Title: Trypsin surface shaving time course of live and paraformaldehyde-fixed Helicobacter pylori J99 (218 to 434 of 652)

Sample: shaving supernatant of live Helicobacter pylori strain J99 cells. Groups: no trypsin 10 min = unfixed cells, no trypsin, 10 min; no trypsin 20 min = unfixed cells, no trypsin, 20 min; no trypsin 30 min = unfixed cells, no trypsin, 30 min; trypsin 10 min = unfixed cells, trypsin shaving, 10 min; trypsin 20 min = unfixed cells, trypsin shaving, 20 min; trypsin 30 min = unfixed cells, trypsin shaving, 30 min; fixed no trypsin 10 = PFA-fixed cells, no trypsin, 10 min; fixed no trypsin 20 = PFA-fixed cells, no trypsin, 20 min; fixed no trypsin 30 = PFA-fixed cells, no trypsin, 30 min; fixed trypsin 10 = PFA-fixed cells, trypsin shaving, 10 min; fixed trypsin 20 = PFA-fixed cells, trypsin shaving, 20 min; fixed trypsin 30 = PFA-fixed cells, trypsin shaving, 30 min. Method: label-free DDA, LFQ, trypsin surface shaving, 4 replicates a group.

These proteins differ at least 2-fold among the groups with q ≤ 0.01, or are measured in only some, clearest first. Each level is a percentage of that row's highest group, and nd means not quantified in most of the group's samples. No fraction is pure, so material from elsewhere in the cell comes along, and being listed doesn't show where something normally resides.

symbol	protein	no trypsin 10 min	no trypsin 20 min	no trypsin 30 min	trypsin 10 min	trypsin 20 min	trypsin 30 min	fixed no trypsin 10	fixed no trypsin 20	fixed no trypsin 30	fixed trypsin 10	fixed trypsin 20	fixed trypsin 30
tonB_1	SIDEROPHORE-MEDIATED IRON TRANSPORT PROTEIN	nd	nd	nd	74	100	93	nd	nd	nd	20	15	25
nuoI	NADH-quinone oxidoreductase subunit I	23	28	28	77	87	100	31	35	32	49	57	50
rpsZ	Small ribosomal subunit protein uS14	17	14	13	4	nd	nd	45	100	71	6	nd	nd
jhp_1108	Putative	64	42	10	90	100	37	64	61	37	50	62	40
hup	DNA-binding protein HU	77	74	100	40	55	61	27	29	24	40	40	47
jhp_1130	phosphoglycolate phosphatase	27	41	34	19	21	23	88	100	79	72	73	70
jhp_0673	Uncharacterized aminotransferase jhp_0673	80	66	60	39	33	29	100	91	88	70	74	66
rsmA	Ribosomal RNA small subunit methyltransferase A	33	32	29	45	58	56	100	93	97	79	80	70
alaS	Alanine--tRNA ligase	28	31	32	100	84	99	36	32	35	66	67	66
pgbB	Plasminogen-binding protein PgbB	nd	nd	nd	100	99	79	nd	nd	nd	20	25	23
hisS	Histidine--tRNA ligase	42	37	33	60	71	79	98	99	98	100	95	85
rpsJ	Small ribosomal subunit protein uS10	38	38	32	99	100	89	37	40	40	79	72	69
tatB	Sec-independent protein translocase protein TatB	nd	nd	11	100	60	47	nd	nd	nd	23	29	17
amiA	N-acetylmuramoyl-L-alanine amidase	19	nd	nd	64	100	84	15	nd	nd	28	27	27
glyS	Glycine--tRNA ligase beta subunit	53	47	40	38	42	37	100	100	87	80	72	73
jhp_1100	Putative	62	62	64	100	54	46	16	5	10	7	15	18
rlmN	Dual-specificity RNA methyltransferase RlmN	20	65	100	33	53	88	11	15	15	10	13	15
ispB	OCTAPRENYL-DIPHOSPHATE SYNTHASE	69	74	63	28	29	29	100	93	92	81	82	69
jhp_0821	Probable iron chelatin transport ATP-binding protein jhp_0821	19	21	17	92	100	93	18	17	14	15	15	14
infC	Translation initiation factor IF-3	32	37	33	91	100	73	30	44	46	63	70	76
orf17	Cag island protein	nd	nd	nd	91	86	100	nd	nd	nd	16	18	17
jhp_0586	Oxidoreductase	15	88	97	11	26	38	100	42	74	74	53	86
ureG	Urease accessory protein UreG	32	43	50	77	92	100	24	23	27	38	42	40
rplX	Large ribosomal subunit protein uL24	90	99	100	51	38	28	35	57	47	36	37	20
jhp_0238	Outer membrane protein	30	38	51	25	81	100	nd	nd	14	14	9	23
orf1	Putative	93	100	99	35	33	37	96	91	84	67	63	60
jhp_0217	UPF0323 lipoprotein jhp_0217	89	81	79	69	75	100	38	39	41	33	29	31
rho	Transcription termination factor Rho	33	39	33	90	100	94	28	36	35	41	50	56
rplY	Large ribosomal subunit protein bL25	76	85	100	61	63	55	31	38	51	36	40	40
aspS	Aspartate--tRNA(Asp/Asn) ligase	35	34	31	66	91	100	57	52	52	68	64	75
jhp_0557	Putative	93	88	92	28	24	21	92	100	82	40	31	28
topA	DNA topoisomerase 1	39	40	28	82	100	100	30	51	56	54	72	84
jhp_0270	Putative methylthiotransferase jhp_0270	16	20	15	100	79	75	19	13	13	17	18	42
dapB	4-hydroxy-tetrahydrodipicolinate reductase	91	100	94	53	35	33	79	84	88	57	75	80
jhp_0765	Lipopolysaccharide biosynthesis protein	17	10	nd	30	70	100	9	92	8	10	10	12
ddl	D-alanine--D-alanine ligase	49	52	52	29	26	28	100	92	84	79	82	73
jhp_0546	Methyl-accepting chemotaxis protein (MCP)	97	96	100	41	44	46	35	38	36	29	30	31
jhp_0520	Putative	nd	nd	nd	86	100	71	nd	nd	nd	17	18	18
ileS	Isoleucine--tRNA ligase	100	82	77	51	45	39	94	90	91	66	64	64
jhp_0580	Putative	13	20	12	60	48	100	nd	nd	nd	15	17	18
jhp_0109	UPF0026 protein jhp_0109	40	46	36	93	100	95	54	42	26	72	70	58
pcm	Protein-L-isoaspartate O-methyltransferase	16	19	nd	56	71	100	17	15	15	36	31	38
jhp_1015	UDP-4-amino-4,6-dideoxy-N-acetyl-beta-L-altrosamine transaminase	43	44	46	30	36	26	83	85	100	60	73	77
jhp_0208	Putative	37	38	44	65	80	100	8	nd	11	16	28	nd
jhp_1419	Uncharacterized protein jhp_1419	29	27	23	31	36	36	100	97	70	77	56	58
jhp_0581	Outer membrane protein	16	nd	nd	100	72	30	nd	nd	nd	8	17	13
rplT	Large ribosomal subunit protein bL20	26	18	nd	61	76	100	19	31	15	27	40	26
rplN	Large ribosomal subunit protein uL14	24	17	10	100	73	55	34	43	34	59	62	45
rpsA	Small ribosomal subunit protein bS1	96	100	98	57	69	83	30	44	58	42	51	54
virD4	Cag island protein, DNA transfer protein	nd	nd	nd	100	87	76	nd	nd	nd	31	29	29
dnaJ_1	Co-chaperone with DnaK	45	39	39	79	100	93	29	36	34	51	50	64
folD	Bifunctional protein FolD	32	35	47	83	100	98	67	68	66	88	97	91
jhp_0457	Putative	100	78	85	34	35	28	68	65	63	42	47	44
nrdA	Ribonucleoside-diphosphate reductase subunit alpha	58	57	58	55	47	39	100	90	96	79	65	63
zwf	Glucose-6-phosphate 1-dehydrogenase	100	95	96	38	41	41	80	78	74	58	57	57
jhp_0190	Putative	76	100	91	45	29	10	35	36	63	45	52	47
ftsZ	Cell division protein FtsZ	33	37	44	90	82	100	38	39	32	60	56	48
hslU	ATP-dependent protease ATPase subunit HslU	29	28	33	74	78	100	39	34	32	54	55	56
jhp_0602	PROCESSING PROTEASE	100	90	84	38	35	38	59	64	74	46	53	50
jhp_1057	Putative biopolymer transport protein ExbD-like 1	nd	nd	nd	100	67	38	nd	nd	nd	9	nd	nd
jhp_1171	Putative	nd	nd	nd	95	100	81	nd	nd	nd	17	21	22
jhp_0305	Putative	28	26	27	96	100	85	26	26	26	68	59	56
jhp_0511	Putative	55	59	71	59	72	100	18	20	21	44	53	56
plsX	Phosphate acyltransferase	17	20	23	89	100	82	23	24	20	47	50	56
jhp_1470	Putative	48	49	44	51	45	34	96	86	100	78	72	85
rpsU	Small ribosomal subunit protein bS21	36	55	100	73	62	59	19	35	34	22	20	19
jhp_1455	Putative	nd	nd	nd	53	100	69	nd	nd	nd	nd	15	14
jhp_0728	Putative	27	24	24	100	77	99	66	59	48	88	81	75
jhp_1014	Putative	70	68	100	53	53	99	32	22	38	15	15	17
jhp_0882	Putative	nd	nd	nd	62	100	91	nd	nd	nd	28	34	41
jhp_0812	Putative	31	33	37	82	89	100	38	52	55	46	64	75
dadA	D-amino acid dehydrogenase	30	26	21	40	19	39	100	73	71	97	85	69
cadA	Cadmium, zinc and cobalt-transporting ATPase	nd	nd	nd	39	61	100	nd	nd	nd	50	70	89
aspB	Aminotransferase	71	92	100	33	32	47	81	72	74	62	54	54
jhp_1382	Putative	30	64	nd	16	35	100	70	nd	nd	46	nd	5
rplQ	Large ribosomal subunit protein bL17	100	63	53	93	82	66	29	41	30	67	68	60
jhp_0394	Flagellar motor switch protein FliN	32	30	39	75	100	84	21	23	17	50	66	69
jhp_0346	Putative	50	59	68	53	46	37	91	100	90	84	75	77
copP	COP-associated protein	98	94	100	51	53	47	52	49	48	43	32	33
purU	Formyltetrahydrofolate deformylase	70	52	35	32	24	33	98	100	67	67	52	54
dapA	4-hydroxy-tetrahydrodipicolinate synthase	88	78	86	47	39	39	98	92	100	68	69	69
jhp_1144	Putative	66	92	100	31	42	23	41	31	55	27	33	32
ubiE	Demethylmenaquinone methyltransferase	13	27	26	87	100	69	59	41	62	66	70	70
rplF	Large ribosomal subunit protein uL6	45	48	40	88	94	100	40	58	69	86	89	90
jhp_0152	TRANSCRIPTIONAL REGULATOR	34	38	50	56	69	100	32	29	28	28	30	34
gppA	GUANOSINE-5'-TRIPHOSPHATE,3'-DIPHOSPHATE PYROPHOSPHATASE	33	23	16	34	29	17	72	78	70	97	100	83
jhp_1324	Uncharacterized protein jhp_1324	63	59	60	37	38	41	100	96	99	87	83	87
clpX	ATP-dependent Clp protease ATP-binding subunit ClpX	28	26	31	85	100	99	30	26	29	54	47	53
jhp_0907	Putative	90	100	87	58	63	48	25	26	42	28	37	42
jhp_0963	POLYSACCHARIDE BIOSYNTHESIS PROTEIN	nd	13	nd	97	100	94	nd	21	21	38	27	23
gpmI	2,3-bisphosphoglycerate-independent phosphoglycerate mutase	73	86	77	42	39	40	88	100	92	70	63	75
czcB_1	Cation efflux system protein	95	100	100	59	46	33	81	80	83	57	56	51
jhp_0074	Putative	72	100	72	81	80	83	41	34	47	34	35	33
jhp_0857	Outer membrane protein	19	23	19	65	99	100	nd	nd	nd	nd	nd	nd
jhp_1161	Nucleoside triphosphate pyrophosphatase	100	99	80	40	39	37	76	51	67	45	48	40
pepF	OLIGOPEPTIDASE	100	95	84	48	45	47	40	45	46	41	42	45
trxB	Thioredoxin reductase	86	91	100	40	43	41	76	55	63	53	49	53
rpoA	DNA-directed RNA polymerase subunit alpha	46	46	46	94	100	91	34	35	37	45	48	55
rplO	Large ribosomal subunit protein uL15	82	36	29	100	89	76	44	68	83	61	53	52
gpsA	Glycerol-3-phosphate dehydrogenase [NAD(P)+]	52	45	45	43	34	37	100	89	73	68	55	59
cheV_2	Chemotaxis protein	100	100	83	56	60	59	44	44	39	42	41	47
jhp_0360	Putative	nd	12	25	nd	nd	nd	26	13	100	10	10	9
hyaA	Hydrogenase, small subunit	34	24	30	100	84	98	28	25	20	28	32	36
murD	UDP-N-acetylmuramoylalanine--D-glutamate ligase	65	49	45	32	32	36	100	94	80	80	69	68
rsmI	Ribosomal RNA small subunit methyltransferase I	98	85	68	27	18	64	100	90	85	83	68	59
gdhA	NADP-specific glutamate dehydrogenase	29	63	100	36	42	43	87	78	98	68	76	86
nrdB	Ribonucleoside-diphosphate reductase subunit beta	78	66	56	45	25	34	100	94	72	76	78	78
mtnN	Aminodeoxyfutalosine nucleosidase	69	77	100	31	34	41	56	55	64	32	27	31
frdB	Fumarate reductase iron-sulfur subunit	53	52	63	75	100	99	35	39	40	36	36	39
groEL	Chaperonin GroEL	100	98	100	59	66	75	46	52	53	51	57	57
jhp_0118	Putative	87	89	100	25	26	21	27	35	38	22	26	22
rplU	Large ribosomal subunit protein bL21	33	19	19	99	100	83	26	25	19	42	30	30
glmU	Bifunctional protein GlmU	93	100	87	50	45	45	65	76	72	55	58	59
lepA	Elongation factor 4	18	19	18	71	100	93	20	18	13	40	41	38
speE	Polyamine aminopropyltransferase	57	56	48	47	46	51	89	97	100	72	77	83
dcd	dCTP deaminase	50	50	40	47	52	30	100	84	85	77	69	68
jhp_1435	Putative	41	nd	nd	88	100	96	29	25	33	39	33	45
queA	S-adenosylmethionine:tRNA ribosyltransferase-isomerase	50	43	27	40	39	33	100	69	70	68	59	51
jhp_0153	Putative	36	39	37	97	83	100	40	39	29	64	58	69
carB	Carbamoyl phosphate synthase large chain	36	32	33	95	100	98	72	66	64	69	70	66
jhp_0720	Putative	100	67	56	55	46	99	45	31	31	31	29	26
ribD	RIBOFLAVIN-SPECIFIC DEAMINASE	37	44	43	100	86	58	42	35	22	28	43	37
ackA	Acetate kinase	100	94	91	49	46	40	92	86	81	76	67	62
rpmH	Large ribosomal subunit protein bL34	70	nd	nd	100	35	17	43	69	58	8	nd	nd
cysM	Cysteine synthase	43	71	76	30	40	43	77	100	93	63	74	69
queD	6-carboxy-5,6,7,8-tetrahydropterin synthase	69	100	83	39	41	50	43	41	51	34	35	31
trpE	Anthranilate synthase component 1	65	55	51	49	41	34	100	88	85	75	59	63
orf6	Cag island protein	nd	nd	nd	72	100	56	nd	nd	nd	30	40	39
gmk	Guanylate kinase	28	33	29	68	100	32	41	31	27	29	17	24
hemB	Delta-aminolevulinic acid dehydratase	74	81	77	41	52	39	90	86	96	79	76	100
jhp_0094	Putative	nd	nd	nd	86	100	24	18	16	8	37	22	65
purB	Adenylosuccinate lyase	45	44	37	54	55	67	100	89	76	84	77	61
pyrB	Aspartate carbamoyltransferase catalytic subunit	100	78	89	51	38	40	73	73	65	58	63	49
jhp_0858	Probable tautomerase jhp_0858	100	80	69	33	31	24	29	25	27	21	16	17
jhp_1416	Putative	74	82	88	92	87	100	35	44	34	50	49	47
fldA	Flavodoxin	68	71	100	30	38	26	25	30	23	18	17	14
rpsO	Small ribosomal subunit protein uS15	26	23	19	45	55	100	36	43	50	36	54	40
ilvC	Ketol-acid reductoisomerase (NADP(+))	33	82	100	21	46	44	56	64	74	53	64	63
dxr	1-deoxy-D-xylulose 5-phosphate reductoisomerase	38	33	42	29	40	30	94	100	71	65	63	58
fbp	Fructose-1,6-bisphosphatase class 1	49	55	57	49	43	48	93	100	79	67	72	67
fliF	Flagellar M-ring protein	nd	34	nd	67	76	100	15	nd	nd	28	13	14
eda	2-dehydro-3-deoxy-phosphogluconate aldolase	33	60	81	32	36	45	100	84	82	64	71	63
gatB	Aspartyl/glutamyl-tRNA(Asn/Gln) amidotransferase subunit B	96	88	76	54	53	49	95	93	100	75	81	81
hcpA	Beta-lactamase HcpA	78	100	97	53	74	88	60	37	41	67	49	49
hemE	Uroporphyrinogen decarboxylase	73	65	63	50	41	38	94	90	100	76	69	68
jhp_0685	Abc transporter, ATP-binding protein	nd	30	nd	100	100	81	nd	nd	25	28	31	32
jhp_0966	Putative	72	54	91	22	14	27	100	68	74	94	46	75
panB	3-methyl-2-oxobutanoate hydroxymethyltransferase	99	95	100	48	49	39	76	84	72	60	52	53
ribC	Riboflavin synthase	84	86	100	41	35	45	78	58	79	64	56	53
ald	Alanine dehydrogenase 1	68	63	61	47	40	35	93	91	100	65	61	67
jhp_0411	ZINC PROTEASE	100	79	88	65	48	45	61	56	62	46	41	44
flhA	Flagellar biosynthesis protein FlhA	nd	nd	nd	92	100	88	35	nd	26	89	70	84
jhp_1246	Putative	80	85	77	40	32	26	100	70	64	77	48	37
ispG	4-hydroxy-3-methylbut-2-en-1-yl diphosphate synthase (flavodoxin)	37	32	35	94	85	100	41	40	39	63	62	66
moeA	Molybdopterin molybdenumtransferase	89	100	82	38	35	38	73	66	58	47	54	49
flgE	Flagellar hook protein FlgE	28	71	100	40	37	34	22	15	12	28	nd	20
trxB_2	THIOREDOXIN REDUCTASE	95	97	100	55	48	52	84	92	77	67	57	57
gltX2	GlutamylGlutaminyl-tRNA synthetase	96	100	85	48	47	46	87	86	88	59	68	76
jhp_0902	Putative	39	98	100	35	40	36	22	26	35	32	35	41
guaA	GMP synthase [glutamine-hydrolyzing]	86	89	82	49	47	46	100	95	91	77	70	75
tuf	Elongation factor Tu	50	43	43	98	100	95	56	60	55	70	65	64
jhp_0999	ZINC-METALLO PROTEASE	nd	nd	nd	39	100	39	8	nd	nd	nd	nd	nd
jhp_0227	Putative	69	59	64	37	36	30	100	90	61	64	54	56
dxs	1-deoxy-D-xylulose-5-phosphate synthase	52	49	45	66	73	75	100	89	81	92	78	86
jhp_1163	Putative	53	66	100	28	25	23	36	32	36	26	26	26
jhp_0571	Beta-lactamase	35	45	nd	59	70	100	nd	nd	nd	22	37	27
fliW2	Flagellar assembly factor FliW 2	69	60	60	34	36	44	100	97	86	62	62	70
jhp_1372	Putative	nd	nd	nd	83	100	96	nd	nd	nd	28	26	29
jhp_0688	FLAGELLIN PROTEIN	100	100	81	46	47	55	57	59	64	41	37	40
gltA	Citrate synthase	100	92	87	50	50	58	63	72	84	61	67	69
jhp_1071	Putative	73	75	76	78	75	100	34	40	41	63	70	65
jhp_0572	Putative	31	31	24	78	86	100	33	24	27	40	40	43
jhp_0167	Abc transporter, ATP-binding protein	23	30	48	54	100	89	28	nd	nd	38	44	42
hypD	Hydrogenase expression/formation protein	46	37	30	50	35	29	100	94	78	69	51	37
deoB	Phosphopentomutase	39	47	48	57	53	49	100	98	75	80	76	68
nadC	Probable nicotinate-nucleotide pyrophosphorylase [carboxylating]	72	60	59	43	39	38	100	92	91	74	55	61
mqnD	1,4-dihydroxy-6-naphtoate synthase	44	43	34	96	87	74	61	75	60	100	80	76
dnaN	Beta sliding clamp	97	100	99	44	38	41	86	76	88	61	67	64
nuoG	NADH oxidoreductase I	38	40	32	91	95	100	57	69	69	81	95	95
aroF	Phospho-2-dehydro-3-deoxyheptonate aldolase	54	49	42	60	53	49	96	100	97	78	73	75
jhp_1469	Putative	53	40	40	51	42	40	100	93	92	71	72	68
coaD	Phosphopantetheine adenylyltransferase	37	47	35	69	57	57	95	86	71	100	86	90
lysS	Lysine--tRNA ligase	55	54	45	76	78	75	100	96	94	94	85	77
fliS	Flagellar secretion chaperone FliS	50	78	100	28	32	33	38	31	40	37	32	27
jhp_0235	ABC transporter, ATP-binding protein	34	45	44	100	66	51	28	40	39	35	38	46
jhp_0691	Putative	58	55	40	31	43	34	100	70	69	58	45	43
iscS	Cysteine desulfurase IscS	48	42	41	92	100	94	78	56	55	74	71	100
murF	D-ALANYL-D-ALANINE-ADDING ENZYME	nd	nd	nd	100	87	94	26	23	20	24	22	23
jhp_0267	Putative	nd	nd	nd	nd	84	100	nd	nd	nd	13	nd	6
recA	Protein RecA	42	48	49	91	90	100	56	54	65	67	61	69
rdxA	Oxygen-insensitive NADPH nitroreductase	96	98	69	49	38	25	83	89	100	73	64	63
amiF	Formamidase	89	100	76	48	41	39	89	93	85	74	71	62
jhp_0161	Putative peptidyl-prolyl cis-trans isomerase jhp_0161	84	98	100	57	61	61	32	40	37	31	35	40
neuB	Pseudaminic acid synthase	61	58	52	39	52	44	87	100	79	71	64	56
jhp_0385	Putative	nd	nd	nd	41	55	100	nd	nd	nd	12	17	25
jhp_1070	Putative	67	75	100	nd	65	64	nd	nd	nd	14	nd	nd
glpC	Glycolate oxidase iron-sulfur subunit	nd	nd	nd	100	81	77	nd	nd	nd	23	33	nd
metB	Cystathionine gamma-synthase	75	78	79	42	38	39	73	100	77	66	55	60
jhp_0261	Putative	61	29	55	51	36	71	100	96	71	72	58	78
rep	DNA 3'-5' helicase	nd	49	nd	60	75	100	37	14	28	36	36	40
trmD	tRNA (guanine-N(1)-)-methyltransferase	24	nd	nd	100	69	69	53	45	50	79	82	41
jhp_1077	Putative	71	65	64	55	39	53	100	84	82	82	87	69
jhp_1456	Putative	nd	nd	nd	53	87	100	nd	nd	nd	nd	18	29
dut	Deoxyuridine 5'-triphosphate nucleotidohydrolase	58	87	100	35	33	42	50	53	42	40	40	44
jhp_0031	Nucleoid-associated protein jhp_0031	46	57	54	62	48	23	96	46	86	100	85	68
nuoH	NADH-quinone oxidoreductase subunit H	nd	nd	nd	92	66	100	nd	nd	nd	20	29	36
jhp_0668	Putative	51	49	46	84	83	85	100	99	99	85	85	80
adk	Adenylate kinase	68	72	70	87	84	100	51	37	40	51	52	50
dnaA	Chromosomal replication initiator protein DnaA	16	nd	nd	100	91	81	30	28	27	80	87	55
jhp_1197	Putative	83	94	100	83	64	57	47	57	64	37	48	49
jhp_0456	Outer membrane protein	17	nd	81	49	100	98	nd	nd	nd	nd	nd	20
jhp_0628	Putative	93	95	89	53	42	39	97	91	100	74	62	56
jhp_1030	ZINC-DEPENDENT ALCOHOL DEHYDROGENASE	88	84	76	43	43	41	95	100	95	76	66	62
jhp_0828	Putative	59	77	66	100	nd	nd	nd	nd	23	29	35	nd
groES	Co-chaperonin GroES	89	100	93	49	46	41	48	42	52	51	41	40
jhp_0939	Putative	71	99	97	66	80	100	nd	nd	nd	nd	nd	25
jhp_0544	PENICILLIN-BINDING PROTEIN	nd	100	nd	nd	63	nd	nd	nd	51	15	nd	45